Title: Arabidopsis thaliana rosette leaf proteome over the day in Landsberg erecta and the hexokinase 1 mutant gin2-1 under control, chilling and high light plus heat

Rosette leaves of wild-type Landsberg erecta and the gin2-1 mutant were harvested under control conditions just before lights-on, after 4 h of light and after 10 h of light. Further plants were harvested after 4 h and 10 h of light under chilling temperature or under high light combined with heat. gin2-1 lacks hexokinase 1, an enzyme that phosphorylates glucose and also acts as a glucose sensor, and the mutant is known to be sensitive to high irradiance. Freeze-dried leaf material was separated by non-aqueous density-gradient fractionation, and protein amounts were summed across the gradient fractions to approximate the whole leaf.

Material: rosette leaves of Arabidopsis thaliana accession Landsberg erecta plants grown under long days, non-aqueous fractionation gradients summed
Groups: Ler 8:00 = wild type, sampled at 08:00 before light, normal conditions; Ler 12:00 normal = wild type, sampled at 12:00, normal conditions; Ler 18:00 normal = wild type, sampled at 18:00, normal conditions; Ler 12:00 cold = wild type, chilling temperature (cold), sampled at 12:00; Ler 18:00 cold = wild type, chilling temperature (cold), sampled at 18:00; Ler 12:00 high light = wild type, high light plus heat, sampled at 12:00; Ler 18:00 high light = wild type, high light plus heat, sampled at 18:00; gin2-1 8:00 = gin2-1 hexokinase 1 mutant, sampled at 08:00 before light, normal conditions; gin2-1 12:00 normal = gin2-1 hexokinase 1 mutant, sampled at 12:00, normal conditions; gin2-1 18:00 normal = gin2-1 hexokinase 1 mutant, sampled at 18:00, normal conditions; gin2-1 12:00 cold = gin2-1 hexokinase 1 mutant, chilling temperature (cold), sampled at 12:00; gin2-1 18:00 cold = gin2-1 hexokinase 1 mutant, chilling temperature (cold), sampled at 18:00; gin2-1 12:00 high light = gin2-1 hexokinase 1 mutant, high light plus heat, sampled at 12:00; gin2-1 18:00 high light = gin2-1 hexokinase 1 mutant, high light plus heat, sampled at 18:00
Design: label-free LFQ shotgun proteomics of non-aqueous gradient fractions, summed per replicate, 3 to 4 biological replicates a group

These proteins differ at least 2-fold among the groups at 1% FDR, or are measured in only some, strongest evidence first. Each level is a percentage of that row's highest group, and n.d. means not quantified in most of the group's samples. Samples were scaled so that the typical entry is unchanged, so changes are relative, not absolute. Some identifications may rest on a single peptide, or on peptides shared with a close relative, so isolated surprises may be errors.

Symbol,Protein,Ler 8:00,Ler 12:00 normal,Ler 18:00 normal,Ler 12:00 cold,Ler 18:00 cold,Ler 12:00 high light,Ler 18:00 high light,gin2-1 8:00,gin2-1 12:00 normal,gin2-1 18:00 normal,gin2-1 12:00 cold,gin2-1 18:00 cold,gin2-1 12:00 high light,gin2-1 18:00 high light
HSP70-4,Heat shock 70 kDa protein 4,<1,<1,1,2,1,44,62,<1,<1,<1,2,<1,100,65
CHS,Chalcone synthase,<1,7,n.d.,3,3,36,82,1,8,<1,4,2,34,100
PAL1,Phenylalanine ammonia-lyase 1,3,13,6,8,21,47,84,7,17,8,6,20,63,100
PAL2,Phenylalanine ammonia-lyase 2,n.d.,6,n.d.,1,51,12,88,2,5,n.d.,5,37,34,100
GGP1,Gamma-glutamyl peptidase 1,26,56,56,44,66,77,100,14,17,17,21,14,2,3
F3H,"Naringenin,2-oxoglutarate 3-dioxygenase",9,14,5,4,13,25,77,4,9,2,8,22,37,100
BG2,"Glucan endo-1,3-beta-glucosidase, acidic isoform",67,100,87,25,52,72,73,9,8,15,13,11,11,5
CP1,Calcium-binding protein CP1,n.d.,12,2,40,73,31,16,n.d.,14,5,12,100,30,19
PER42,Peroxidase 42,70,36,100,32,15,12,32,52,28,93,28,11,3,34
LAP3,"Leucine aminopeptidase 3, chloroplastic",100,93,n.d.,n.d.,47,2,n.d.,57,70,n.d.,n.d.,n.d.,n.d.,n.d.
MBP1,Myrosinase-binding protein 1,6,9,8,5,n.d.,8,5,37,51,100,86,75,63,97
DRMH1,Dormancy-associated protein homolog 1,95,34,50,47,22,8,3,100,85,58,31,n.d.,3,2
At1g75040,Pathogenesis-related protein 5,48,52,100,39,51,67,97,12,12,19,19,20,24,23
AT5G54940.2,Translation initiation factor SUI1 family protein,n.d.,11,n.d.,n.d.,26,93,86,n.d.,2,n.d.,n.d.,n.d.,100,12
ENODL19,Early nodulin-like protein 19,61,56,19,18,18,10,n.d.,100,46,42,11,17,1,n.d.
CHMP1B,ESCRT-related protein CHMP1B,87,100,67,58,84,46,31,29,47,43,62,21,3,25
PSB28,"Photosystem II reaction center PSB28 protein, chloroplastic",100,n.d.,n.d.,n.d.,n.d.,3,n.d.,36,50,n.d.,11,n.d.,n.d.,n.d.
CRT3,Calreticulin-3,57,66,76,49,85,85,100,28,17,28,33,39,30,20
NAS4,Probable nicotianamine synthase 4,12,4,9,n.d.,n.d.,10,n.d.,39,40,19,10,22,100,49
At4g34150,Calcium-dependent lipid-binding (CaLB domain) family protein,40,38,41,48,72,100,82,17,7,21,28,22,43,36
TSB1,"Tryptophan synthase beta chain 1, chloroplastic",89,42,22,n.d.,12,n.d.,5,65,100,32,n.d.,27,13,16
At3g28220,TRAF-like family protein,16,41,11,23,8,20,16,67,95,100,98,82,69,33
IPS1,Inositol-3-phosphate synthase isozyme 1,31,33,33,10,22,70,92,20,38,19,13,16,74,100
PAP1,"Probable plastid-lipid-associated protein 1, chloroplastic",21,20,38,41,28,74,90,20,19,50,42,39,93,100
At1g43190,Polypyrimidine tract-binding protein homolog 3,92,64,37,12,n.d.,n.d.,n.d.,100,63,72,n.d.,n.d.,n.d.,4
RBG8,Glycine-rich RNA-binding protein 8,50,19,67,70,65,62,69,62,39,77,100,81,83,97
CYTB5-D,Cytochrome B5 isoform D,30,82,100,66,43,16,21,38,49,45,45,43,11,8
HSP90-6,"Heat shock protein 90-6, mitochondrial",30,19,32,27,45,37,91,38,26,25,44,46,59,100
BAM3,"Beta-amylase 3, chloroplastic",26,37,53,43,33,78,100,29,33,57,40,40,90,90
At5g50100,"Uncharacterized protein At5g50100, chloroplastic",8,13,25,n.d.,62,55,52,n.d.,12,35,31,36,100,94
PDX13,Pyridoxal 5'-phosphate synthase subunit PDX1.3,30,25,35,66,52,48,65,42,11,36,52,66,71,100
At2g03420,unknown protein,32,17,72,100,73,63,61,33,27,45,67,79,81,74
LSF2,"Phosphoglucan phosphatase LSF2, chloroplastic",51,100,29,72,51,n.d.,46,73,86,42,45,87,71,71
GDH1,"Glycine cleavage system H protein 1, mitochondrial",35,21,53,69,78,61,68,42,29,59,81,71,84,100
BGAL1,Beta-galactosidase 1,100,71,76,100,97,73,25,82,69,60,93,86,15,36
SGT1B,Protein SGT1 homolog B,71,70,70,94,90,100,86,39,22,56,77,67,72,77
CHLH,"Magnesium-chelatase subunit ChlH, chloroplastic",15,33,75,71,62,100,59,22,41,81,54,55,84,71
At1g27090,glycine-rich protein,36,29,73,84,96,94,90,35,25,86,66,85,100,100
JAL5,Jacalin-related lectin 5,21,28,34,17,24,29,34,51,65,100,67,97,87,87
RBP47A,Polyadenylate-binding protein RBP47A,46,36,28,58,70,83,87,58,32,21,67,63,79,100
HSP70-2,Heat shock 70 kDa protein 2,43,70,93,36,61,100,91,20,18,20,28,18,33,39
NMT2,Phosphoethanolamine N-methyltransferase 2,27,42,42,52,48,54,87,51,59,49,64,67,83,100
CLPB3,"Chaperone protein ClpB3, chloroplastic",45,51,43,32,31,59,66,35,76,59,39,42,100,82
At3g12050,Aha1 domain-containing protein,39,41,46,54,65,94,96,44,25,41,48,44,100,98
TIM9,Mitochondrial import inner membrane translocase subunit TIM9,36,38,53,93,82,68,74,43,26,62,93,100,83,84
NIT1,Nitrilase 1,25,43,51,51,52,67,84,34,37,91,58,71,87,100
TIL,Temperature-induced lipocalin-1,39,29,51,57,46,75,76,40,44,56,55,54,100,92
PATL1,Patellin-1,77,48,46,63,61,59,30,87,100,82,98,67,70,53
TOC159,"Translocase of chloroplast 159, chloroplastic",38,38,32,68,90,99,98,45,41,40,80,94,100,88
CP12-2,"Calvin cycle protein CP12-2, chloroplastic",92,58,56,40,36,43,28,82,100,70,56,60,60,40
GRXS16,"Bifunctional monothiol glutaredoxin-S16, chloroplastic",75,76,59,59,52,48,42,44,100,64,45,34,50,44
ATJ3,Chaperone protein dnaJ 3,51,83,73,62,78,100,89,46,31,56,44,63,74,74
SBE2.2,"1,4-alpha-glucan-branching enzyme 2-2, chloroplastic/amyloplastic",36,36,54,77,58,58,68,35,39,82,88,79,85,100
ZFN1,Zinc finger CCCH domain-containing protein 33,39,37,31,37,43,77,62,54,33,89,74,93,100,87
PPOX1,"Protoporphyrinogen oxidase 1, chloroplastic",53,63,98,96,92,100,72,40,34,83,94,86,85,66
PDX11,Pyridoxal 5'-phosphate synthase subunit PDX1.1,40,45,42,65,63,54,71,58,51,58,68,70,80,100
HSP90-2,Heat shock protein 90-2,40,45,58,72,57,100,94,51,47,63,71,51,99,90
PGM2,"Probable 2,3-bisphosphoglycerate-independent phosphoglycerate mutase 2",49,47,51,55,49,83,89,46,45,51,63,44,100,90
PORB,"Protochlorophyllide reductase B, chloroplastic",100,65,81,87,89,57,52,56,55,58,56,59,42,45
ATPD,"ATP synthase subunit delta, chloroplastic",96,85,71,60,60,45,44,78,100,91,66,61,51,53

Heat shock protein HSP70-4 peaks in the high light plus heat samples of both genotypes. Phenylalanine ammonia-lyases 1 and 2, chalcone synthase and flavanone 3-hydroxylase peak there too, in line with stress induction of flavonoid synthesis. Some proteins separate the genotypes regardless of condition: myrosinase-binding protein 1 is much higher in gin2-1, while the acidic beta-1,3-glucanase BG2 and a pathogenesis-related protein 5 are lower.